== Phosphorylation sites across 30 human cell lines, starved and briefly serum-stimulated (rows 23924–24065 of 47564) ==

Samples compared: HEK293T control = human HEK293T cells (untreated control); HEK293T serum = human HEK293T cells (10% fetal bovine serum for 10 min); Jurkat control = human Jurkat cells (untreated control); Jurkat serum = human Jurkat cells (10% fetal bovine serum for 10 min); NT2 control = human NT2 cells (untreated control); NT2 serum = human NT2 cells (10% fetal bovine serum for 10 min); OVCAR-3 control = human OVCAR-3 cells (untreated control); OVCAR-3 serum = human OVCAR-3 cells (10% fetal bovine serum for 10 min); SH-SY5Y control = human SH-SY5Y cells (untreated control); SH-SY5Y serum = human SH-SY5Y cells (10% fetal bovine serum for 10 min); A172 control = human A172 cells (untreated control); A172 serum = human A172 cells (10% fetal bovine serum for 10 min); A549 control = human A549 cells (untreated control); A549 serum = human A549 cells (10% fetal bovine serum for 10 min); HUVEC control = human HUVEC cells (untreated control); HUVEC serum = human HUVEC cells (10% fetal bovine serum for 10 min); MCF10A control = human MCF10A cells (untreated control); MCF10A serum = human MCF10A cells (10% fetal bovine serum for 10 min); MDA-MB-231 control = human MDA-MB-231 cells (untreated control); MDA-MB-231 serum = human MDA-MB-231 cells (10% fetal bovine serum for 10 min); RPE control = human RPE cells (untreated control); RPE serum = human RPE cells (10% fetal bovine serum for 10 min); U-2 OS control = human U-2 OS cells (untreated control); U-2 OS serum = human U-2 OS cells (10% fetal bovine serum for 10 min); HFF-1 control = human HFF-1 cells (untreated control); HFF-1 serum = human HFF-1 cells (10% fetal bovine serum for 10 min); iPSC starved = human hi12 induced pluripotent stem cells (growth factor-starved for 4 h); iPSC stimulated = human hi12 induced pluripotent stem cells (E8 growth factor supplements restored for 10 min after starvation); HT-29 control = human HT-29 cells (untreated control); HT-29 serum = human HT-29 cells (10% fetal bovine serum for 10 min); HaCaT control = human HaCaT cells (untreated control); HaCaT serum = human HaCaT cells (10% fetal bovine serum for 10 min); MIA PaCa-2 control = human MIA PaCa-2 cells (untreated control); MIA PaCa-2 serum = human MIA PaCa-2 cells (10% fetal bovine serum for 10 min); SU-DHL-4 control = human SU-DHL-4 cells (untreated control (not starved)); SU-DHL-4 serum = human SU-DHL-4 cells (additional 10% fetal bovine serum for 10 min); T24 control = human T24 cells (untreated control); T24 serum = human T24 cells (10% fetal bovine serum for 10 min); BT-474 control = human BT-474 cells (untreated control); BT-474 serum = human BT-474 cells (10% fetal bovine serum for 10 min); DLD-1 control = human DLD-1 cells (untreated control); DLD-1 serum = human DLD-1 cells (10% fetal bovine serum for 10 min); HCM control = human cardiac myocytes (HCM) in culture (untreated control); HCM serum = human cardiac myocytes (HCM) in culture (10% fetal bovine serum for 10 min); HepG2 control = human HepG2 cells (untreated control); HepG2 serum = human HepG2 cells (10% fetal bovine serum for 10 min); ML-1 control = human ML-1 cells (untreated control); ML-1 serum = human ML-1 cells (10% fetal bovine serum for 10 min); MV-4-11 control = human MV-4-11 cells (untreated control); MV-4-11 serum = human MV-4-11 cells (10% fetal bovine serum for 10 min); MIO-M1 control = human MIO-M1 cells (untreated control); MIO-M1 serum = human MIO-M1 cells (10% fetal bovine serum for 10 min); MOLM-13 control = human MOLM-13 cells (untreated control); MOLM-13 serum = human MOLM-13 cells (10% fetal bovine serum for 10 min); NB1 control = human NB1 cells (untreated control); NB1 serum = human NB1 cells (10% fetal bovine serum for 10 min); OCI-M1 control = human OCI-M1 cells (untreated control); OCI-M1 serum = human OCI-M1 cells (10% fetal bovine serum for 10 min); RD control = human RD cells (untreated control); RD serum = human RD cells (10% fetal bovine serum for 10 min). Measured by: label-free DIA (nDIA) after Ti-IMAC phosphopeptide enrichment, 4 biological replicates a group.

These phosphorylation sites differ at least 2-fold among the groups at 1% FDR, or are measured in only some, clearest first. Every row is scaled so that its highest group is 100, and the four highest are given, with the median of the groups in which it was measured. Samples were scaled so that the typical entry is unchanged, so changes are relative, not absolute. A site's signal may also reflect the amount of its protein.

* CSE1L S834 [P55060] — BT-474 control (100), BT-474 serum (92), HEK293T serum (81), SU-DHL-4 serum (78), median of 42 (19)
* ABLIM2 S476 [Q6H8Q1] — NB1 serum (100), NB1 control (90), BT-474 control (74), BT-474 serum (73), median of 24 (8)
* APEX1 T53 [P27695] — Jurkat serum (100), iPSC stimulated (50), SH-SY5Y serum (44), A549 serum (41), median of 28 (11)
* GTSE1 S707 [Q9NYZ3] — SU-DHL-4 control (100), Jurkat control (79), SU-DHL-4 serum (76), NB1 control (76), median of 26 (23)
* ZNF408 S311 [Q9H9D4] — HaCaT control (100), MV-4-11 control (77), MV-4-11 serum (63), MOLM-13 control (60), median of 40 (13)
* WDR11 S402 [Q9BZH6] — HT-29 control (100), HepG2 control (94), HepG2 serum (78), HT-29 serum (75), median of 26 (27)
* TAF12 T25 [Q16514] — SU-DHL-4 serum (100), SU-DHL-4 control (99), HepG2 serum (48), HepG2 control (42), median of 20 (18)
* ANKIB1 Y296 [Q9P2G1] — HCM control (100), HCM serum (88), MIO-M1 control (83), SH-SY5Y control (71), median of 30 (15)
* MAP3K12 S609 [Q12852] — NB1 control (100), A172 control (61), RD control (47), SH-SY5Y control (39), median of 12 (34)
* ZNF580 S15 [Q9UK33] — T24 control (100), T24 serum (73), HT-29 serum (50), SH-SY5Y control (29), median of 14 (19)
* RIN3 S524 [Q8TB24] — MV-4-11 control (100), MDA-MB-231 control (71), HFF-1 control (52), HCM serum (50), median of 16 (9)
* NRDC S94 [O43847] — HFF-1 control (100), MCF10A control (93), RPE serum (82), HFF-1 serum (82), median of 60 (31)
* LUZP1 S639 [Q86V48] — HUVEC serum (100), T24 serum (72), MDA-MB-231 serum (65), U-2 OS control (62), median of 26 (36)
* PTPN3 T376 [P26045] — MCF10A serum (100), MCF10A control (70), HT-29 control (66), A549 control (60), median of 28 (10)
* PIP4P2 S10 [Q8N4L2] — HCM control (100), HCM serum (84), NB1 serum (39), NB1 control (33), median of 8 (23)
* RAVER1 T463 [Q8IY67] — OCI-M1 serum (100), MIA PaCa-2 serum (99), OCI-M1 control (84), MIA PaCa-2 control (65), median of 60 (26)
* POTEF S939 [A5A3E0] — HFF-1 control (100), HFF-1 serum (86), RPE control (54), MIO-M1 serum (48), median of 60 (26)
* MAP4K4 T124 [O95819] — HCM control (100), HCM serum (66), RD control (61), RD serum (48), median of 22 (10)
* ZFHX3 S2786 [Q15911] — BT-474 serum (100), BT-474 control (95), SH-SY5Y serum (34), DLD-1 serum (34), median of 44 (9)
* ARAP3 T1378 [Q8WWN8] — HUVEC control (100), HUVEC serum (97), SH-SY5Y control (12), MCF10A serum (11), median of 18 (4)
* EPS15 S796 [P42566] — HCM serum (100), HCM control (94), MCF10A serum (79), HFF-1 control (74), median of 60 (26)
* NUP153 S343 [P49790] — iPSC stimulated (100), iPSC starved (70), BT-474 serum (38), HaCaT serum (33), median of 38 (10)
* PRPF8 S1539 [Q6P2Q9] — MOLM-13 serum (100), OCI-M1 control (92), MOLM-13 control (91), OCI-M1 serum (89), median of 26 (20)
* RTN4 S239 [Q9NQC3] — iPSC stimulated (100), iPSC starved (83), NB1 control (63), NT2 serum (55), median of 16 (24)
* ARHGEF40 S1408 [Q8TER5] — HFF-1 serum (100), MIO-M1 serum (87), HepG2 serum (56), HCM serum (55), median of 32 (19)
* ZNF462 S1251 [Q96JM2] — iPSC starved (100), iPSC stimulated (92), NT2 serum (43), NT2 control (38), median of 16 (18)
* RBM17 S169 [Q96I25] — MDA-MB-231 serum (100), MIA PaCa-2 serum (91), HEK293T control (77), HaCaT serum (77), median of 60 (36)
* SRRM2 T2261 [Q9UQ35] — OVCAR-3 control (100), iPSC starved (83), OVCAR-3 serum (65), SH-SY5Y serum (62), median of 12 (24)
* FTSJ1 Y274 [Q9UET6] — U-2 OS serum (100), MIO-M1 serum (40), MIO-M1 control (40), HCM control (21), median of 20 (7)
* RPS8 S160 [P62241] — HUVEC control (100), HFF-1 control (90), HUVEC serum (88), SU-DHL-4 control (87), median of 54 (28)
* GLIS3 S532 [Q8NEA6] — A549 control (100), OVCAR-3 control (90), A549 serum (77), HCM control (47), median of 14 (17)
* ZBTB5 S130 [O15062] — MCF10A control (100), SU-DHL-4 serum (66), A549 serum (60), OCI-M1 serum (53), median of 32 (14)
* KIF23 S902 [Q02241] — A549 control (100), T24 control (94), A549 serum (78), T24 serum (70), median of 50 (29)
* RPS6KC1 S302 [Q96S38] — MCF10A serum (100), MCF10A control (100), ML-1 control (77), HepG2 control (66), median of 34 (13)
* STK38L S454 [Q9Y2H1] — HepG2 control (100), HepG2 serum (95), HUVEC serum (84), HUVEC control (68), median of 26 (25)
* MAP1B S1899 [P46821] — A172 serum (100), iPSC starved (94), MIO-M1 serum (85), SH-SY5Y serum (70), median of 22 (17)
* ZNF423 T1147 [Q2M1K9] — NT2 control (100), NT2 serum (63), iPSC starved (23), iPSC stimulated (22), median of 10 (8)
* SUN2 T107 [Q9UH99] — MV-4-11 control (100), MV-4-11 serum (86), MOLM-13 control (38), SU-DHL-4 serum (35), median of 16 (5)
* HNRNPA2B1 S198 [P22626] — SU-DHL-4 control (100), SU-DHL-4 serum (95), Jurkat control (41), HaCaT serum (26), median of 8 (14)
* CCDC88C S1887 [Q9P219] — NB1 serum (100), NB1 control (71), iPSC stimulated (50), BT-474 control (42), median of 32 (13)
* ATP6V1A S160 [P38606] — OCI-M1 control (100), OCI-M1 serum (92), MOLM-13 serum (81), MOLM-13 control (78), median of 32 (19)
* SMARCD2 S15 [Q92925] — MCF10A serum (100), MCF10A control (82), MV-4-11 serum (74), MV-4-11 control (67), median of 34 (21)
* PATZ1 S585 [Q9HBE1] — NT2 control (100), NT2 serum (96), HEK293T control (65), iPSC stimulated (60), median of 18 (38)
* ANKLE1 S301 [Q8NAG6] — SU-DHL-4 control (100), SU-DHL-4 serum (95), MOLM-13 control (64), MOLM-13 serum (58), median of 8 (51)
* CAMKV T459 [Q8NCB2] — NB1 control (100), NB1 serum (81), NT2 control (26), SH-SY5Y serum (23), median of 10 (19)
* ARHGAP21 S1383 [Q5T5U3] — HFF-1 control (100), A549 control (87), HaCaT control (49), T24 serum (38), median of 20 (21)
* SIX5 S72 [Q8N196] — U-2 OS serum (100), iPSC stimulated (76), BT-474 serum (65), SH-SY5Y serum (62), median of 54 (32)
* ARHGAP29 S572 [Q52LW3] — HUVEC serum (100), OVCAR-3 control (92), HUVEC control (71), OVCAR-3 serum (51), median of 14 (11)
* SLC4A4 S257 [Q9Y6R1] — HFF-1 control (100), HFF-1 serum (92), RPE control (65), RPE serum (58), median of 20 (36)
* SYNM S1435 [O15061] — NB1 control (100), NB1 serum (91), RD control (26), RD serum (25), median of 12 (5)
* SND1 S785 [Q7KZF4] — MV-4-11 serum (100), Jurkat serum (98), MV-4-11 control (86), SU-DHL-4 control (61), median of 18 (10)
* COL1A1 S1125 [P02452] — U-2 OS serum (100), U-2 OS control (61), RPE serum (39), RPE control (11), median of 10 (5)
* CHCHD3 Y53 [Q9NX63] — HaCaT control (100), SU-DHL-4 serum (90), A549 control (73), A549 serum (48), median of 22 (11)
* PLCL1 T93 [Q15111] — HCM control (100), HCM serum (85), MIO-M1 serum (14), HFF-1 control (8), median of 6 (8)
* GPCPD1 S424 [Q9NPB8] — MV-4-11 serum (100), MV-4-11 control (95), MOLM-13 serum (63), MOLM-13 control (50), median of 12 (27)
* FNDC3A S207 [Q9Y2H6] — T24 serum (100), SH-SY5Y control (67), T24 control (64), HEK293T control (61), median of 18 (20)
* PPP1R2 S28 [P41236] — HCM control (100), RPE control (53), HCM serum (51), A172 serum (23), median of 32 (8)
* KIF23 T893 [Q02241] — MIO-M1 control (100), MIO-M1 serum (81), A172 serum (36), A172 control (36), median of 26 (12)
* FAM133B S82 [Q5BKY9] — OCI-M1 control (100), T24 control (97), OCI-M1 serum (88), NT2 control (84), median of 34 (33)
* CRTC2 S624 [Q53ET0] — NB1 serum (100), NB1 control (100), HFF-1 serum (77), BT-474 serum (69), median of 60 (31)
* LSP1 S111 [P33241] — SU-DHL-4 serum (100), SU-DHL-4 control (41), MV-4-11 serum (10), MV-4-11 control (10), median of 6 (10)
* DOCK8 S1145 [Q8NF50] — MV-4-11 serum (100), MV-4-11 control (93), MOLM-13 serum (39), MOLM-13 control (30), median of 10 (28)
* WDR44 S344 [Q5JSH3] — HFF-1 control (100), HFF-1 serum (81), MCF10A control (73), RPE control (65), median of 60 (24)
* SETD2 S2082 [Q9BYW2] — HEK293T control (100), NT2 control (93), MV-4-11 serum (88), SH-SY5Y control (87), median of 60 (35)
* CABIN1 S1803 [Q9Y6J0] — SH-SY5Y serum (100), U-2 OS control (48), U-2 OS serum (48), iPSC stimulated (25), median of 20 (6)
* POLR2A S27 [P24928] — OCI-M1 serum (100), OCI-M1 control (86), MOLM-13 serum (40), MOLM-13 control (34), median of 26 (5)
* BRPF1 T881 [P55201] — OCI-M1 control (100), OCI-M1 serum (88), SU-DHL-4 control (49), BT-474 serum (41), median of 28 (11)
* CDR2 S157 [Q01850] — ML-1 control (100), ML-1 serum (81), BT-474 serum (79), BT-474 control (58), median of 28 (15)
* SRSF6 S119 [Q13247] — HepG2 serum (100), HepG2 control (90), A549 serum (86), A549 control (84), median of 60 (35)
* OSBPL11 S189 [Q9BXB4] — MIA PaCa-2 serum (100), MIO-M1 serum (88), HaCaT serum (85), MCF10A control (84), median of 60 (38)
* S100A13 S62 [Q99584] — ML-1 control (100), ML-1 serum (95), T24 serum (89), T24 control (58), median of 24 (15)
* SHROOM1 S735 [Q2M3G4] — U-2 OS serum (100), T24 serum (92), DLD-1 serum (74), MIO-M1 serum (56), median of 16 (8)
* DBNDD1 S119 [Q9H9R9] — A549 serum (100), A172 serum (85), HepG2 serum (66), BT-474 serum (66), median of 36 (25)
* SAP130 S465 [Q9H0E3] — SH-SY5Y control (100), SU-DHL-4 control (95), HFF-1 control (91), NB1 control (86), median of 60 (33)
* TPI1 S80 [P60174] — NB1 serum (100), NB1 control (100), MCF10A control (88), MIA PaCa-2 serum (84), median of 60 (42)
* SH3BP5L S343 [Q7L8J4] — HaCaT control (100), NT2 control (99), OVCAR-3 serum (78), OVCAR-3 control (72), median of 18 (20)
* APBB1 S699 [O00213] — ML-1 control (100), MIO-M1 serum (99), HFF-1 serum (50), MDA-MB-231 control (46), median of 22 (17)
* SIRT6 S10 [Q8N6T7] — MOLM-13 serum (100), MOLM-13 control (89), DLD-1 control (85), DLD-1 serum (81), median of 44 (28)
* GRHL2 S125 [Q6ISB3] — HaCaT serum (100), HaCaT control (12), BT-474 serum (7), BT-474 control (5), median of 8 (3)
* KMT2A S1056 [Q03164] — HEK293T control (100), T24 serum (79), T24 control (47), SU-DHL-4 serum (46), median of 20 (29)
* NOP16 S102 [Q9Y3C1] — MCF10A serum (100), A549 control (92), A549 serum (89), MOLM-13 serum (63), median of 36 (24)
* KHDRBS1 S94 [Q07666] — SH-SY5Y control (100), MIA PaCa-2 control (84), SH-SY5Y serum (77), NB1 serum (76), median of 40 (24)
* NHSL1 S941 [Q5SYE7] — HaCaT control (100), MCF10A control (73), HaCaT serum (68), HepG2 control (61), median of 22 (28)
* TJP1 Y1435 [Q07157] — HUVEC control (100), HUVEC serum (70), MIO-M1 serum (67), iPSC stimulated (35), median of 14 (18)
* ATP2A3 S662 [Q93084] — SU-DHL-4 serum (100), Jurkat control (68), SU-DHL-4 control (41), Jurkat serum (28), median of 10 (6)
* PITPNM1 T1223 [O00562] — RPE serum (100), T24 serum (50), T24 control (45), RD control (27), median of 18 (9)
* LATS1 S278 [O95835] — HUVEC control (100), DLD-1 serum (97), HUVEC serum (88), RPE serum (79), median of 58 (42)
* PLEKHH3 S593 [Q7Z736] — DLD-1 control (100), NB1 control (90), HCM control (85), T24 control (73), median of 38 (18)
* NUMA1 T1812 [Q14980] — SH-SY5Y control (100), SH-SY5Y serum (65), NB1 control (25), OCI-M1 control (22), median of 30 (13)
* TOGARAM1 S990 [Q9Y4F4] — ML-1 serum (100), OVCAR-3 serum (57), A549 serum (36), U-2 OS serum (30), median of 30 (13)
* YLPM1 T326 [P49750] — NB1 control (100), SH-SY5Y control (92), SH-SY5Y serum (22), NB1 serum (9), median of 12 (1)
* NCOR2 S1858 [Q9Y618] — T24 control (100), HaCaT control (84), SU-DHL-4 control (82), OVCAR-3 control (76), median of 36 (12)
* DCAF1 S255 [Q9Y4B6] — iPSC starved (100), iPSC stimulated (87), U-2 OS control (58), DLD-1 control (51), median of 44 (20)
* EHBP1 S436 [Q8NDI1] — HFF-1 serum (100), MCF10A control (59), HepG2 serum (55), HCM serum (51), median of 60 (12)
* NCOR2 Y1077 [Q9Y618] — MCF10A serum (100), MCF10A control (86), HT-29 serum (69), iPSC stimulated (61), median of 26 (27)
* AFAP1L1 S745 [Q8TED9] — HUVEC control (100), T24 control (64), HCM control (50), HUVEC serum (42), median of 16 (10)
* ANK2 S3840 [Q01484] — NB1 serum (100), NB1 control (79), MDA-MB-231 serum (32), HCM serum (23), median of 12 (10)
* CEP170B S711 [Q9Y4F5] — HaCaT control (100), HaCaT serum (24), HT-29 serum (10), T24 serum (5), median of 12 (4)
* KIF26A S991 [Q9ULI4] — NB1 control (100), NB1 serum (77), SH-SY5Y serum (56), SH-SY5Y control (52), median of 10 (14)
* LYN S38 [P07948] — MOLM-13 serum (100), SH-SY5Y control (98), MDA-MB-231 control (71), SH-SY5Y serum (66), median of 14 (29)
* DCTN2 T198 [Q13561] — HFF-1 control (100), RPE control (60), HUVEC control (56), RPE serum (56), median of 60 (22)
* DENND2C S221 [Q68D51] — MCF10A serum (100), MCF10A control (40), HaCaT serum (39), U-2 OS serum (9), median of 10 (2)
* BCL9 S1044 [O00512] — NB1 serum (100), NB1 control (96), OVCAR-3 control (78), RD control (77), median of 32 (22)
* IRF2BPL S553 [Q9H1B7] — A549 control (100), U-2 OS control (96), A549 serum (93), U-2 OS serum (82), median of 10 (63)
* NFATC2 S801 [Q13469] — SU-DHL-4 control (100), SU-DHL-4 serum (86), HepG2 serum (11), HepG2 control (9), median of 8 (4)
* DISP2 S1393 [A7MBM2] — HaCaT serum (100), HaCaT control (57), ML-1 serum (56), ML-1 control (49), median of 14 (24)
* TFDP1 S23 [Q14186] — Jurkat serum (100), Jurkat control (98), MOLM-13 control (84), MOLM-13 serum (83), median of 60 (43)
* RPAP1 T187 [Q9BWH6] — MCF10A serum (100), OVCAR-3 serum (36), OVCAR-3 control (33), ML-1 serum (26), median of 18 (11)
* PSMD3 S415 [O43242] — HCM control (100), MDA-MB-231 control (57), HEK293T control (56), Jurkat serum (54), median of 16 (18)
* ZC3H12A T98 [Q5D1E8] — MV-4-11 serum (100), MV-4-11 control (90), MOLM-13 control (59), MOLM-13 serum (40), median of 12 (21)
* TBX2 S336 [Q13207] — HCM serum (100), HCM control (91), NB1 control (29), NB1 serum (24), median of 14 (14)
* RBM33 S481 [Q96EV2] — MIA PaCa-2 serum (100), MCF10A control (94), HEK293T control (82), BT-474 serum (80), median of 60 (46)
* KIF5B T451 [P33176] — HUVEC serum (100), A172 serum (54), U-2 OS control (38), A172 control (34), median of 16 (8)
* CLASP1 S588 [Q7Z460] — NT2 serum (100), A172 serum (98), BT-474 control (94), A172 control (88), median of 20 (67)
* KIAA1958 S291 [Q8N8K9] — SH-SY5Y control (100), SH-SY5Y serum (81), iPSC starved (72), NT2 control (71), median of 16 (44)
* IMPDH2 S495 [P12268] — SU-DHL-4 control (100), SU-DHL-4 serum (95), iPSC stimulated (54), iPSC starved (48), median of 20 (33)
* TLK1 S357 [Q9UKI8] — U-2 OS control (100), U-2 OS serum (100), HEK293T serum (75), SH-SY5Y serum (72), median of 46 (17)
* CSRP1 T79 [P21291] — HUVEC serum (100), HUVEC control (89), HCM control (85), RD control (81), median of 16 (43)
* NAV1 S604 [Q8NEY1] — NB1 serum (100), HUVEC serum (63), HCM serum (43), NB1 control (38), median of 12 (23)
* HNRNPH1 S310 [P31943] — iPSC stimulated (100), OCI-M1 control (96), OCI-M1 serum (93), Jurkat serum (90), median of 60 (52)
* AKR1C1 S290 [Q04828] — A549 control (100), A549 serum (89), HepG2 control (46), HepG2 serum (40), median of 6 (40)
* MAP3K2 S26 [Q9Y2U5] — HaCaT serum (100), HaCaT control (93), ML-1 serum (37), OVCAR-3 control (27), median of 18 (10)
* BLNK S219 [Q8WV28] — BT-474 serum (100), SU-DHL-4 control (61), SU-DHL-4 serum (49), BT-474 control (47), median of 8 (3)
* NCOR2 S2413 [Q9Y618] — ML-1 control (100), ML-1 serum (93), HUVEC control (81), T24 control (77), median of 60 (41)
* ZNF362 S190 [Q5T0B9] — BT-474 control (100), BT-474 serum (88), SH-SY5Y control (33), SH-SY5Y serum (31), median of 14 (15)
* BRPF3 S852 [Q9ULD4] — NT2 serum (100), U-2 OS serum (88), HEK293T control (76), U-2 OS control (74), median of 30 (44)
* ALPK3 S1653 [Q96L96] — HT-29 serum (100), HT-29 control (96), NT2 control (23), NT2 serum (16), median of 12 (11)
* TIGAR S157 [Q9NQ88] — MCF10A control (100), MCF10A serum (88), U-2 OS control (69), MIA PaCa-2 control (57), median of 18 (34)
* ACTA2 T326 [P62736] — HCM control (100), HCM serum (87), MCF10A control (84), DLD-1 control (54), median of 26 (36)
* KIF24 S1012 [Q5T7B8] — MDA-MB-231 serum (100), MDA-MB-231 control (77), T24 serum (66), Jurkat control (59), median of 20 (19)
* ETV6 Y233 [P41212] — T24 serum (100), T24 control (93), HT-29 serum (38), HT-29 control (35), median of 12 (13)
* ARID4A S1109 [P29374] — SU-DHL-4 serum (100), SU-DHL-4 control (68), MV-4-11 serum (38), MOLM-13 serum (27), median of 14 (14)
* TCOF1 S160 [Q13428] — MCF10A serum (100), MIA PaCa-2 serum (89), T24 serum (85), MCF10A control (79), median of 24 (23)
* UBA3 S399 [Q8TBC4] — MV-4-11 serum (100), OVCAR-3 control (72), MOLM-13 serum (59), MV-4-11 control (57), median of 34 (28)
* POM121 S351 [Q96HA1] — MIO-M1 serum (100), Jurkat serum (92), DLD-1 serum (77), MIO-M1 control (73), median of 60 (23)
* BSN S2857 [Q9UPA5] — NB1 serum (100), NB1 control (75), SH-SY5Y serum (7), Jurkat control (5), median of 8 (5)
* PHKB S34 [Q93100] — HaCaT serum (100), HCM serum (42), Jurkat control (32), Jurkat serum (29), median of 26 (6)
* ARHGEF26 S333 [Q96DR7] — MDA-MB-231 serum (100), HEK293T serum (94), MDA-MB-231 control (91), ML-1 serum (86), median of 14 (35)
* MYO1C Y648 [O00159] — HFF-1 serum (100), HFF-1 control (99), HaCaT control (83), RPE control (44), median of 16 (24)
* DENND4C S1333 [Q5VZ89] — NB1 serum (100), NB1 control (61), OVCAR-3 control (48), RPE control (37), median of 16 (15)
* INPPL1 T306 [O15357] — MIA PaCa-2 serum (100), ML-1 serum (63), OVCAR-3 serum (46), U-2 OS serum (42), median of 26 (13)
* TTC7A T693 [Q9ULT0] — ML-1 control (100), RPE control (69), RPE serum (44), A172 serum (39), median of 28 (13)